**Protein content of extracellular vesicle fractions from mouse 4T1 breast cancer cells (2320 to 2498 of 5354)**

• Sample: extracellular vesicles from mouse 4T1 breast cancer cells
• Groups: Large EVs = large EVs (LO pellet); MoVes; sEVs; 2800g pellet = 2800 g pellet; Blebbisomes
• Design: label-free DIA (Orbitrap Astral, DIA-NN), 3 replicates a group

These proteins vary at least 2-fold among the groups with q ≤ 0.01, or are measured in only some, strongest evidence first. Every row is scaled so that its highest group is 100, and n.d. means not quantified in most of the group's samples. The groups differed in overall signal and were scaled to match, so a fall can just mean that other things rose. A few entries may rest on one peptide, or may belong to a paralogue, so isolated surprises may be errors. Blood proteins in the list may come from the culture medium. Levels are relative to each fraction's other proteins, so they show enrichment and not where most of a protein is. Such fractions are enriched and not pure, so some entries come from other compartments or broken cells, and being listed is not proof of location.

Mul1 (Mitochondrial ubiquitin ligase activator of NFKB 1): Large EVs = 12, MoVes = 66, sEVs = n.d., 2800g pellet = 30, Blebbisomes = 100; Gars1 (Glycine--tRNA ligase): Large EVs = 100, MoVes = 22, sEVs = 89, 2800g pellet = 71, Blebbisomes = 91; Aacs (Acetoacetyl-CoA synthetase): Large EVs = 100, MoVes = 34, sEVs = 69, 2800g pellet = 22, Blebbisomes = 97; Snx6 (Sorting nexin-6): Large EVs = 100, MoVes = 13, sEVs = 37, 2800g pellet = 83, Blebbisomes = 39; Npm1 (Nucleophosmin): Large EVs = 100, MoVes = 23, sEVs = 54, 2800g pellet = 81, Blebbisomes = 46; Hyal2 (Hyaluronidase-2): Large EVs = 26, MoVes = 100, sEVs = 74, 2800g pellet = 47, Blebbisomes = 13; Gatd3 (Glutamine amidotransferase-like class 1 domain-containing protein 3, mitochondrial): Large EVs = 15, MoVes = 79, sEVs = 7, 2800g pellet = 46, Blebbisomes = 100; Hmgcs1 (Hydroxymethylglutaryl-CoA synthase, cytoplasmic): Large EVs = 59, MoVes = 93, sEVs = 100, 2800g pellet = 19, Blebbisomes = 88; Rpusd4 (Pseudouridylate synthase RPUSD4, mitochondrial): Large EVs = 5, MoVes = 100, sEVs = 3, 2800g pellet = 9, Blebbisomes = 85; Eif3d (Eukaryotic translation initiation factor 3 subunit D): Large EVs = 78, MoVes = 18, sEVs = 100, 2800g pellet = 64, Blebbisomes = 49; Tpm2 (Tropomyosin beta chain): Large EVs = 11, MoVes = 13, sEVs = 10, 2800g pellet = 11, Blebbisomes = 100; Ptprs (Receptor-type tyrosine-protein phosphatase S): Large EVs = 25, MoVes = 56, sEVs = 100, 2800g pellet = 35, Blebbisomes = 22; Abi2 (Abl interactor 2): Large EVs = 36, MoVes = 17, sEVs = 100, 2800g pellet = 32, Blebbisomes = 17; F3 (Tissue factor): Large EVs = 40, MoVes = 100, sEVs = 90, 2800g pellet = 43, Blebbisomes = 24; Lamb3 (Laminin subunit beta-3): Large EVs = 36, MoVes = 100, sEVs = 79, 2800g pellet = 30, Blebbisomes = 30; Igf2bp2 (Insulin-like growth factor 2 mRNA-binding protein 2): Large EVs = 100, MoVes = 12, sEVs = 76, 2800g pellet = 21, Blebbisomes = 55.
Rpl37a (Large ribosomal subunit protein eL43): Large EVs = 63, MoVes = 48, sEVs = 97, 2800g pellet = 100, Blebbisomes = 12; Efemp2 (EGF-containing fibulin-like extracellular matrix protein 2): Large EVs = 32, MoVes = 56, sEVs = 46, 2800g pellet = 100, Blebbisomes = 10; Focad (Focadhesin): Large EVs = 100, MoVes = 9, sEVs = 49, 2800g pellet = 85, Blebbisomes = 44; Sf3a3 (Splicing factor 3A subunit 3): Large EVs = 75, MoVes = n.d., sEVs = 93, 2800g pellet = 100, Blebbisomes = 18; Adck5 (Uncharacterized aarF domain-containing protein kinase 5): Large EVs = 19, MoVes = 52, sEVs = 33, 2800g pellet = 97, Blebbisomes = 100; Txlna (Alpha-taxilin): Large EVs = 99, MoVes = 21, sEVs = 17, 2800g pellet = 92, Blebbisomes = 100; Tmem63a (Mechanosensitive cation channel TMEM63A): Large EVs = 41, MoVes = 52, sEVs = 23, 2800g pellet = 100, Blebbisomes = 51; Cdk2 (Cyclin-dependent kinase 2): Large EVs = 54, MoVes = 18, sEVs = 100, 2800g pellet = 16, Blebbisomes = 69; Itpr1 (Inositol 1,4,5-trisphosphate-gated calcium channel ITPR1): Large EVs = 40, MoVes = 100, sEVs = 12, 2800g pellet = 59, Blebbisomes = 70; Tmem104 (Transmembrane protein 104): Large EVs = 19, MoVes = 100, sEVs = 38, 2800g pellet = 45, Blebbisomes = 51; Serpinb6 (Serpin B6): Large EVs = 100, MoVes = 88, sEVs = 46, 2800g pellet = 77, Blebbisomes = 26; Slc25a15 (Mitochondrial ornithine transporter 1): Large EVs = 16, MoVes = 79, sEVs = n.d., 2800g pellet = 83, Blebbisomes = 100; Scamp1 (Secretory carrier-associated membrane protein 1): Large EVs = 42, MoVes = 11, sEVs = 20, 2800g pellet = 100, Blebbisomes = 30; Prss23 (Serine protease 23): Large EVs = 12, MoVes = 12, sEVs = 100, 2800g pellet = 21, Blebbisomes = 14; Slco4a1 (Solute carrier organic anion transporter family member 4A1): Large EVs = 13, MoVes = 59, sEVs = 100, 2800g pellet = 25, Blebbisomes = 88; Cul5 (Cullin-5): Large EVs = 81, MoVes = 17, sEVs = 60, 2800g pellet = 100, Blebbisomes = 46.
Clip1 (CAP-Gly domain-containing linker protein 1): Large EVs = 100, MoVes = 54, sEVs = 20, 2800g pellet = 94, Blebbisomes = 81; Ecm1 (Extracellular matrix protein 1): Large EVs = 38, MoVes = 98, sEVs = 82, 2800g pellet = 100, Blebbisomes = 23; Abcb1b (ATP-dependent translocase ABCB1): Large EVs = 33, MoVes = 85, sEVs = 60, 2800g pellet = 30, Blebbisomes = 100; Npnt (Nephronectin): Large EVs = 84, MoVes = 16, sEVs = 100, 2800g pellet = 82, Blebbisomes = 6; Tsku (Tsukushi): Large EVs = 27, MoVes = 47, sEVs = 100, 2800g pellet = 23, Blebbisomes = 15; Nedd4 (E3 ubiquitin-protein ligase NEDD4): Large EVs = 47, MoVes = 44, sEVs = 79, 2800g pellet = 17, Blebbisomes = 100; Mcm2 (DNA replication licensing factor MCM2): Large EVs = 52, MoVes = n.d., sEVs = 100, 2800g pellet = 22, Blebbisomes = 40; Pbk (Lymphokine-activated killer T-cell-originated protein kinase): Large EVs = 45, MoVes = 44, sEVs = 61, 2800g pellet = 12, Blebbisomes = 100; Bag6 (Large proline-rich protein BAG6): Large EVs = 100, MoVes = 16, sEVs = 55, 2800g pellet = 77, Blebbisomes = 73; Slc4a4 (Electrogenic sodium bicarbonate cotransporter 1): Large EVs = 100, MoVes = 85, sEVs = 20, 2800g pellet = 88, Blebbisomes = 52; Hmgcr (3-hydroxy-3-methylglutaryl-coenzyme A reductase): Large EVs = 8, MoVes = 100, sEVs = n.d., 2800g pellet = 20, Blebbisomes = 55; Actr3 (Actin-related protein 3): Large EVs = 56, MoVes = 31, sEVs = 29, 2800g pellet = 56, Blebbisomes = 100; Tk1 (Thymidine kinase, cytosolic): Large EVs = 54, MoVes = 66, sEVs = 94, 2800g pellet = 11, Blebbisomes = 100; Supt16h (FACT complex subunit SPT16): Large EVs = 31, MoVes = 21, sEVs = 100, 2800g pellet = 18, Blebbisomes = 31; Gfer (FAD-linked sulfhydryl oxidase ALR): Large EVs = 12, MoVes = 100, sEVs = n.d., 2800g pellet = 11, Blebbisomes = 40; Arf4 (ADP-ribosylation factor 4): Large EVs = 83, MoVes = 24, sEVs = 100, 2800g pellet = 35, Blebbisomes = 79.
Chuk (Inhibitor of nuclear factor kappa-B kinase subunit alpha): Large EVs = 66, MoVes = n.d., sEVs = 52, 2800g pellet = 7, Blebbisomes = 100; Hook3 (Protein Hook homolog 3): Large EVs = 100, MoVes = 16, sEVs = 31, 2800g pellet = 69, Blebbisomes = 44; Gdpd5 (Glycerophosphodiester phosphodiesterase domain-containing protein 5): Large EVs = 22, MoVes = 100, sEVs = 60, 2800g pellet = 36, Blebbisomes = 26; Pkp1 (Plakophilin-1): Large EVs = 6, MoVes = 100, sEVs = 12, 2800g pellet = 25, Blebbisomes = 61; Mcm5 (DNA replication licensing factor MCM5): Large EVs = 61, MoVes = n.d., sEVs = 100, 2800g pellet = 16, Blebbisomes = 52; Gpi (Glucose-6-phosphate isomerase): Large EVs = 68, MoVes = 100, sEVs = 26, 2800g pellet = 57, Blebbisomes = 42; Septin6 (Septin-6): Large EVs = 41, MoVes = 16, sEVs = 24, 2800g pellet = 100, Blebbisomes = 29; Abcb8 (Mitochondrial potassium channel ATP-binding subunit): Large EVs = 25, MoVes = 48, sEVs = 19, 2800g pellet = 100, Blebbisomes = 83; Rft1 (Man(5)GlcNAc(2)-PP-dolichol translocation protein RFT1): Large EVs = 30, MoVes = 8, sEVs = 8, 2800g pellet = 100, Blebbisomes = 40; Acly (ATP-citrate synthase): Large EVs = 85, MoVes = 28, sEVs = 100, 2800g pellet = 53, Blebbisomes = 49; Hsdl1 (Inactive hydroxysteroid dehydrogenase-like protein 1): Large EVs = 23, MoVes = 76, sEVs = n.d., 2800g pellet = 100, Blebbisomes = 83; Tmem167a (Protein kish-A): Large EVs = 44, MoVes = 73, sEVs = 16, 2800g pellet = 84, Blebbisomes = 100; Naxd (ATP-dependent (S)-NAD(P)H-hydrate dehydratase): Large EVs = 40, MoVes = 38, sEVs = 26, 2800g pellet = 92, Blebbisomes = 100; Ipo5 (Importin-5): Large EVs = 97, MoVes = 29, sEVs = 28, 2800g pellet = 100, Blebbisomes = 68; Slc39a1 (Zinc transporter ZIP1): Large EVs = 11, MoVes = 100, sEVs = 55, 2800g pellet = 23, Blebbisomes = 62; Atp6v1e1 (V-type proton ATPase subunit E 1): Large EVs = 77, MoVes = 23, sEVs = 35, 2800g pellet = 100, Blebbisomes = 73.
Galnt4 (Polypeptide N-acetylgalactosaminyltransferase 4): Large EVs = 11, MoVes = 100, sEVs = 14, 2800g pellet = 42, Blebbisomes = 35; Tmem87b (Transmembrane protein 87B): Large EVs = 27, MoVes = 100, sEVs = 17, 2800g pellet = 83, Blebbisomes = 38; Acsl3 (Fatty acid CoA ligase Acsl3): Large EVs = 67, MoVes = 16, sEVs = 18, 2800g pellet = 65, Blebbisomes = 100; Slc6a9 (Sodium- and chloride-dependent glycine transporter 1): Large EVs = 61, MoVes = 36, sEVs = 100, 2800g pellet = 67, Blebbisomes = 24; Ap3d1 (AP-3 complex subunit delta-1): Large EVs = 87, MoVes = 12, sEVs = 43, 2800g pellet = 100, Blebbisomes = 75; Ddx6 (Probable ATP-dependent RNA helicase DDX6): Large EVs = 100, MoVes = 21, sEVs = 76, 2800g pellet = 89, Blebbisomes = 82; Eif3b (Eukaryotic translation initiation factor 3 subunit B): Large EVs = 100, MoVes = 26, sEVs = 86, 2800g pellet = 89, Blebbisomes = 86; Acta1 (Actin, alpha skeletal muscle): Large EVs = 43, MoVes = 33, sEVs = 11, 2800g pellet = 15, Blebbisomes = 100; Clic4 (Chloride intracellular channel protein 4): Large EVs = 100, MoVes = 44, sEVs = 47, 2800g pellet = 22, Blebbisomes = 66; Oit3 (Oncoprotein-induced transcript 3 protein): Large EVs = 10, MoVes = n.d., sEVs = 100, 2800g pellet = 15, Blebbisomes = n.d.; Ampd3 (AMP deaminase 3): Large EVs = 100, MoVes = 11, sEVs = 44, 2800g pellet = 90, Blebbisomes = 42; Cox11 (Cytochrome c oxidase assembly protein COX11, mitochondrial): Large EVs = 11, MoVes = n.d., sEVs = n.d., 2800g pellet = 35, Blebbisomes = 100; Arhgef2 (Rho guanine nucleotide exchange factor 2): Large EVs = 89, MoVes = 100, sEVs = 43, 2800g pellet = 19, Blebbisomes = 86; Mrpl42 (Large ribosomal subunit protein mL42): Large EVs = 8, MoVes = 92, sEVs = n.d., 2800g pellet = 39, Blebbisomes = 100; Ap2b1 (AP-2 complex subunit beta): Large EVs = 48, MoVes = 100, sEVs = 29, 2800g pellet = 54, Blebbisomes = 88; Wasf2 (Actin-binding protein WASF2): Large EVs = 37, MoVes = 26, sEVs = 100, 2800g pellet = 36, Blebbisomes = 22.
Lamc2 (Laminin subunit gamma-2): Large EVs = 36, MoVes = 100, sEVs = 38, 2800g pellet = 42, Blebbisomes = 25; Tubgcp2 (Gamma-tubulin complex component 2): Large EVs = 48, MoVes = 6, sEVs = 100, 2800g pellet = 65, Blebbisomes = 31; Atg5 (Autophagy protein 5): Large EVs = 100, MoVes = 11, sEVs = 69, 2800g pellet = 60, Blebbisomes = 50; Hhat (Protein-cysteine N-palmitoyltransferase HHAT): Large EVs = 40, MoVes = 94, sEVs = 11, 2800g pellet = 100, Blebbisomes = 53; Eif5 (Eukaryotic translation initiation factor 5): Large EVs = 100, MoVes = 19, sEVs = 85, 2800g pellet = 71, Blebbisomes = 66; Maged1 (Melanoma-associated antigen D1): Large EVs = 42, MoVes = 8, sEVs = 59, 2800g pellet = 20, Blebbisomes = 100; Mark3 (MAP/microtubule affinity-regulating kinase 3): Large EVs = 49, MoVes = 34, sEVs = 100, 2800g pellet = 14, Blebbisomes = 29; Atp1a1 (Sodium/potassium-transporting ATPase subunit alpha-1): Large EVs = 67, MoVes = 58, sEVs = 31, 2800g pellet = 100, Blebbisomes = 77; Eif5b (Eukaryotic translation initiation factor 5B): Large EVs = 100, MoVes = 14, sEVs = 56, 2800g pellet = 50, Blebbisomes = 66; Plxnb1 (Plexin-B1): Large EVs = 18, MoVes = 53, sEVs = 100, 2800g pellet = 18, Blebbisomes = 22; Ddah2 (Putative hydrolase DDAH2): Large EVs = 35, MoVes = 15, sEVs = 100, 2800g pellet = 18, Blebbisomes = 30; Daam1 (Disheveled-associated activator of morphogenesis 1): Large EVs = 53, MoVes = 26, sEVs = 100, 2800g pellet = 21, Blebbisomes = 35; Cul3 (Cullin-3): Large EVs = 85, MoVes = 21, sEVs = 45, 2800g pellet = 100, Blebbisomes = 50; Sf1 (Splicing factor 1): Large EVs = 100, MoVes = 19, sEVs = 55, 2800g pellet = 100, Blebbisomes = 32; Micu2 (Calcium uptake protein 2, mitochondrial): Large EVs = 17, MoVes = 18, sEVs = 7, 2800g pellet = 65, Blebbisomes = 100; Slc9a6 (Sodium/hydrogen exchanger 6): Large EVs = 45, MoVes = 93, sEVs = 16, 2800g pellet = 100, Blebbisomes = 50.
Pdss1 (All trans-polyprenyl-diphosphate synthase PDSS1): Large EVs = 11, MoVes = 80, sEVs = n.d., 2800g pellet = 12, Blebbisomes = 100; Usp15 (Ubiquitin carboxyl-terminal hydrolase 15): Large EVs = 96, MoVes = 17, sEVs = 100, 2800g pellet = 51, Blebbisomes = 66; Ppp6r3 (Serine/threonine-protein phosphatase 6 regulatory subunit 3): Large EVs = 100, MoVes = 20, sEVs = 66, 2800g pellet = 77, Blebbisomes = 72; Elovl5 (Very long chain fatty acid elongase 5): Large EVs = 16, MoVes = 57, sEVs = n.d., 2800g pellet = 39, Blebbisomes = 100; Cgas (Cyclic GMP-AMP synthase): Large EVs = 16, MoVes = n.d., sEVs = 100, 2800g pellet = 13, Blebbisomes = 33; Pnpla8 (Calcium-independent phospholipase A2-gamma): Large EVs = 26, MoVes = 73, sEVs = n.d., 2800g pellet = 100, Blebbisomes = 87; Clic1 (Chloride intracellular channel protein 1): Large EVs = 100, MoVes = 60, sEVs = 79, 2800g pellet = 31, Blebbisomes = 78; Atxn7l3b (Ataxin-7-like protein 3B): Large EVs = 44, MoVes = 71, sEVs = 100, 2800g pellet = 9, Blebbisomes = 80; Snx33 (Sorting nexin-33): Large EVs = 9, MoVes = n.d., sEVs = 100, 2800g pellet = n.d., Blebbisomes = 12; Il1r1 (Interleukin-1 receptor type 1): Large EVs = 16, MoVes = 45, sEVs = 100, 2800g pellet = 23, Blebbisomes = 17; Carmil1 (F-actin-uncapping protein LRRC16A): Large EVs = 43, MoVes = 36, sEVs = 100, 2800g pellet = 22, Blebbisomes = 27; Cc2d1a (Coiled-coil and C2 domain-containing protein 1A): Large EVs = 24, MoVes = 18, sEVs = 100, 2800g pellet = 14, Blebbisomes = 19; Oasl1 (2'-5'-oligoadenylate synthase-like protein 1): Large EVs = 100, MoVes = n.d., sEVs = 52, 2800g pellet = 33, Blebbisomes = 18; Myadm (Myeloid-associated differentiation marker): Large EVs = 26, MoVes = 100, sEVs = 57, 2800g pellet = 25, Blebbisomes = 62; Fech (Ferrochelatase, mitochondrial): Large EVs = 19, MoVes = 87, sEVs = n.d., 2800g pellet = 49, Blebbisomes = 100; Purb (Transcriptional regulator protein Pur-beta): Large EVs = 73, MoVes = 21, sEVs = 36, 2800g pellet = 100, Blebbisomes = 47.
Ocln (Occludin): Large EVs = 28, MoVes = 100, sEVs = 89, 2800g pellet = 21, Blebbisomes = 37; Hpca (Neuron-specific calcium-binding protein hippocalcin): Large EVs = 6, MoVes = n.d., sEVs = 9, 2800g pellet = n.d., Blebbisomes = 100; Slc44a1 (Choline transporter-like protein 1): Large EVs = 32, MoVes = 86, sEVs = 100, 2800g pellet = 44, Blebbisomes = 29; Pnkp (Bifunctional polynucleotide phosphatase/kinase): Large EVs = 44, MoVes = 17, sEVs = 100, 2800g pellet = 24, Blebbisomes = 25; Gpr108 (Protein GPR108): Large EVs = 29, MoVes = 62, sEVs = 25, 2800g pellet = 100, Blebbisomes = 20; Usp14 (Ubiquitin carboxyl-terminal hydrolase 14): Large EVs = 94, MoVes = 27, sEVs = 100, 2800g pellet = 51, Blebbisomes = 68; Smurf1 (E3 ubiquitin-protein ligase SMURF1): Large EVs = 9, MoVes = 45, sEVs = 100, 2800g pellet = 3, Blebbisomes = 11; Setd3 (Actin-histidine N-methyltransferase): Large EVs = 100, MoVes = 17, sEVs = 75, 2800g pellet = 58, Blebbisomes = 51; Cdk6 (Cyclin-dependent kinase 6): Large EVs = 100, MoVes = 20, sEVs = 80, 2800g pellet = 59, Blebbisomes = 49; Cyb561d2 (Transmembrane reductase CYB561D2): Large EVs = 35, MoVes = 25, sEVs = 5, 2800g pellet = 100, Blebbisomes = 61; Cdc123 (Translation initiation factor eIF2 assembly protein): Large EVs = 27, MoVes = 22, sEVs = 44, 2800g pellet = 6, Blebbisomes = 100; Cul4a (Cullin-4A): Large EVs = 100, MoVes = 16, sEVs = 60, 2800g pellet = 72, Blebbisomes = 45; Plp2 (Proteolipid protein 2): Large EVs = 52, MoVes = 68, sEVs = 18, 2800g pellet = 100, Blebbisomes = 46; Znrf1 (E3 ubiquitin-protein ligase ZNRF1): Large EVs = 7, MoVes = n.d., sEVs = 100, 2800g pellet = n.d., Blebbisomes = n.d.; Shb (SH2 domain-containing adapter protein B): Large EVs = 14, MoVes = 100, sEVs = 55, 2800g pellet = 9, Blebbisomes = 42; B4galt3 (Beta-1,4-galactosyltransferase 3): Large EVs = 11, MoVes = 100, sEVs = 22, 2800g pellet = 37, Blebbisomes = 15.
Clstn1 (Calsyntenin-1): Large EVs = 25, MoVes = 100, sEVs = 30, 2800g pellet = 66, Blebbisomes = 29; Abcc1 (Multidrug resistance-associated protein 1): Large EVs = 78, MoVes = 54, sEVs = 30, 2800g pellet = 100, Blebbisomes = 69; Bri3 (Membrane protein BRI3): Large EVs = 15, MoVes = 74, sEVs = 100, 2800g pellet = 34, Blebbisomes = 40; Igfbp7 (Insulin-like growth factor-binding protein 7): Large EVs = 25, MoVes = 100, sEVs = 28, 2800g pellet = 40, Blebbisomes = 41; Vbp1 (Prefoldin subunit 3): Large EVs = 100, MoVes = 23, sEVs = 37, 2800g pellet = 80, Blebbisomes = 51; Sec24a (Protein transport protein Sec24A): Large EVs = 100, MoVes = 14, sEVs = 56, 2800g pellet = 66, Blebbisomes = 58; Lin7c (Protein lin-7 homolog C): Large EVs = 38, MoVes = 44, sEVs = 100, 2800g pellet = 25, Blebbisomes = 48; Fyn (Tyrosine-protein kinase Fyn): Large EVs = 27, MoVes = 40, sEVs = 100, 2800g pellet = 14, Blebbisomes = 34; Dcakd (Dephospho-CoA kinase domain-containing protein): Large EVs = 56, MoVes = 14, sEVs = 14, 2800g pellet = 93, Blebbisomes = 100; Il1rap (Interleukin-1 receptor accessory protein): Large EVs = 22, MoVes = 60, sEVs = 100, 2800g pellet = 25, Blebbisomes = 38; Huwe1 (E3 ubiquitin-protein ligase HUWE1): Large EVs = 89, MoVes = 15, sEVs = 75, 2800g pellet = 100, Blebbisomes = 99; Spast (Spastin): Large EVs = 26, MoVes = 19, sEVs = 100, 2800g pellet = 16, Blebbisomes = 22; Nsun4 (5-cytosine rRNA methyltransferase NSUN4): Large EVs = 9, MoVes = 25, sEVs = n.d., 2800g pellet = 15, Blebbisomes = 100; Rai14 (Ankycorbin): Large EVs = 100, MoVes = 22, sEVs = 58, 2800g pellet = 58, Blebbisomes = 61; Smim15 (Small integral membrane protein 15): Large EVs = 10, MoVes = 100, sEVs = n.d., 2800g pellet = 28, Blebbisomes = 57; Nkain1 (Sodium/potassium-transporting ATPase subunit beta-1-interacting protein 1): Large EVs = n.d., MoVes = 5, sEVs = 100, 2800g pellet = n.d., Blebbisomes = 11.
Psmg1 (Proteasome assembly chaperone 1): Large EVs = 100, MoVes = 20, sEVs = 73, 2800g pellet = 76, Blebbisomes = 52; Grhpr (Glyoxylate reductase/hydroxypyruvate reductase): Large EVs = 28, MoVes = 100, sEVs = 24, 2800g pellet = 37, Blebbisomes = 31; Aldh1a7 (Aldehyde dehydrogenase, cytosolic 1): Large EVs = 6, MoVes = n.d., sEVs = 100, 2800g pellet = n.d., Blebbisomes = n.d.; Pabpc1 (Polyadenylate-binding protein 1): Large EVs = 86, MoVes = 29, sEVs = 100, 2800g pellet = 41, Blebbisomes = 59; Luc7l2 (Putative RNA-binding protein Luc7-like 2): Large EVs = 56, MoVes = 7, sEVs = 100, 2800g pellet = 57, Blebbisomes = 13; Ablim1 (Actin-binding LIM protein 1): Large EVs = 100, MoVes = 11, sEVs = 68, 2800g pellet = 67, Blebbisomes = 59; Mcur1 (Mitochondrial calcium uniporter regulator 1): Large EVs = 8, MoVes = 40, sEVs = n.d., 2800g pellet = 24, Blebbisomes = 100; Retreg2 (Reticulophagy regulator 2): Large EVs = 32, MoVes = 45, sEVs = 18, 2800g pellet = 100, Blebbisomes = 55; Plcd1 (1-phosphatidylinositol 4,5-bisphosphate phosphodiesterase delta-1): Large EVs = 82, MoVes = 100, sEVs = 65, 2800g pellet = 54, Blebbisomes = 19; Tenm4 (Teneurin-4): Large EVs = 21, MoVes = 44, sEVs = 100, 2800g pellet = 26, Blebbisomes = 13; Dst (Dystonin): Large EVs = 100, MoVes = 46, sEVs = 26, 2800g pellet = 90, Blebbisomes = 83; Gtpbp8 (GTP-binding protein 8): Large EVs = 14, MoVes = 80, sEVs = 7, 2800g pellet = 37, Blebbisomes = 100; Sema3e (Semaphorin-3E): Large EVs = 13, MoVes = 100, sEVs = 56, 2800g pellet = 31, Blebbisomes = 21; Pin1 (Peptidyl-prolyl cis-trans isomerase NIMA-interacting 1): Large EVs = 52, MoVes = 16, sEVs = 100, 2800g pellet = 14, Blebbisomes = 87; Parva (Alpha-parvin): Large EVs = 39, MoVes = 58, sEVs = 100, 2800g pellet = 22, Blebbisomes = 67; Mgat4a (Alpha-1,3-mannosyl-glycoprotein 4-beta-N-acetylglucosaminyltransferase A): Large EVs = 16, MoVes = 100, sEVs = 18, 2800g pellet = 49, Blebbisomes = 25.
Ctdsp1 (Carboxy-terminal domain RNA polymerase II polypeptide A small phosphatase 1): Large EVs = 56, MoVes = 40, sEVs = 100, 2800g pellet = 23, Blebbisomes = 29; Lrrc8d (Volume-regulated anion channel subunit LRRC8D): Large EVs = 45, MoVes = 24, sEVs = 17, 2800g pellet = 100, Blebbisomes = 98; Pigb (GPI alpha-1,2-mannosyltransferase 3): Large EVs = 14, MoVes = 100, sEVs = n.d., 2800g pellet = 56, Blebbisomes = 32; Epb41l5 (Band 4.1-like protein 5): Large EVs = 74, MoVes = 53, sEVs = 100, 2800g pellet = 24, Blebbisomes = 53; Txnl1 (Thioredoxin-like protein 1): Large EVs = 100, MoVes = 25, sEVs = 66, 2800g pellet = 66, Blebbisomes = 56; Nmt1 (Glycylpeptide N-tetradecanoyltransferase 1): Large EVs = 87, MoVes = 22, sEVs = 82, 2800g pellet = 100, Blebbisomes = 43; Slc6a6 (Sodium- and chloride-dependent taurine transporter): Large EVs = 34, MoVes = 100, sEVs = 66, 2800g pellet = 38, Blebbisomes = 25; Frk (Tyrosine-protein kinase FRK): Large EVs = 100, MoVes = 20, sEVs = 78, 2800g pellet = 96, Blebbisomes = 20; H2ac4 (Histone H2A type 1-B): Large EVs = 19, MoVes = n.d., sEVs = 100, 2800g pellet = 15, Blebbisomes = 43; Thsd4 (Thrombospondin type-1 domain-containing protein 4): Large EVs = 82, MoVes = 14, sEVs = 63, 2800g pellet = 100, Blebbisomes = 24; Vasn (Vasorin): Large EVs = 9, MoVes = n.d., sEVs = 100, 2800g pellet = 11, Blebbisomes = 16; Snrnp40 (U5 small nuclear ribonucleoprotein 40 kDa protein): Large EVs = 61, MoVes = n.d., sEVs = 100, 2800g pellet = 56, Blebbisomes = 18; Xylt2 (Xylosyltransferase 2): Large EVs = 12, MoVes = 100, sEVs = 23, 2800g pellet = 42, Blebbisomes = 17; Serpinb2 (Plasminogen activator inhibitor 2, macrophage): Large EVs = 26, MoVes = 100, sEVs = 12, 2800g pellet = 34, Blebbisomes = 17; Ifnar1 (Interferon alpha/beta receptor 1): Large EVs = 14, MoVes = 100, sEVs = 61, 2800g pellet = 26, Blebbisomes = 14; Cxcl16 (C-X-C motif chemokine 16): Large EVs = 8, MoVes = n.d., sEVs = 100, 2800g pellet = 11, Blebbisomes = 10.
Vps13a (Intermembrane lipid transfer protein VPS13A): Large EVs = 78, MoVes = 16, sEVs = 31, 2800g pellet = 100, Blebbisomes = 33; Snx3 (Sorting nexin-3): Large EVs = 55, MoVes = 33, sEVs = 43, 2800g pellet = 16, Blebbisomes = 100; Cnn3 (Calponin-3): Large EVs = 58, MoVes = 48, sEVs = 29, 2800g pellet = 26, Blebbisomes = 100.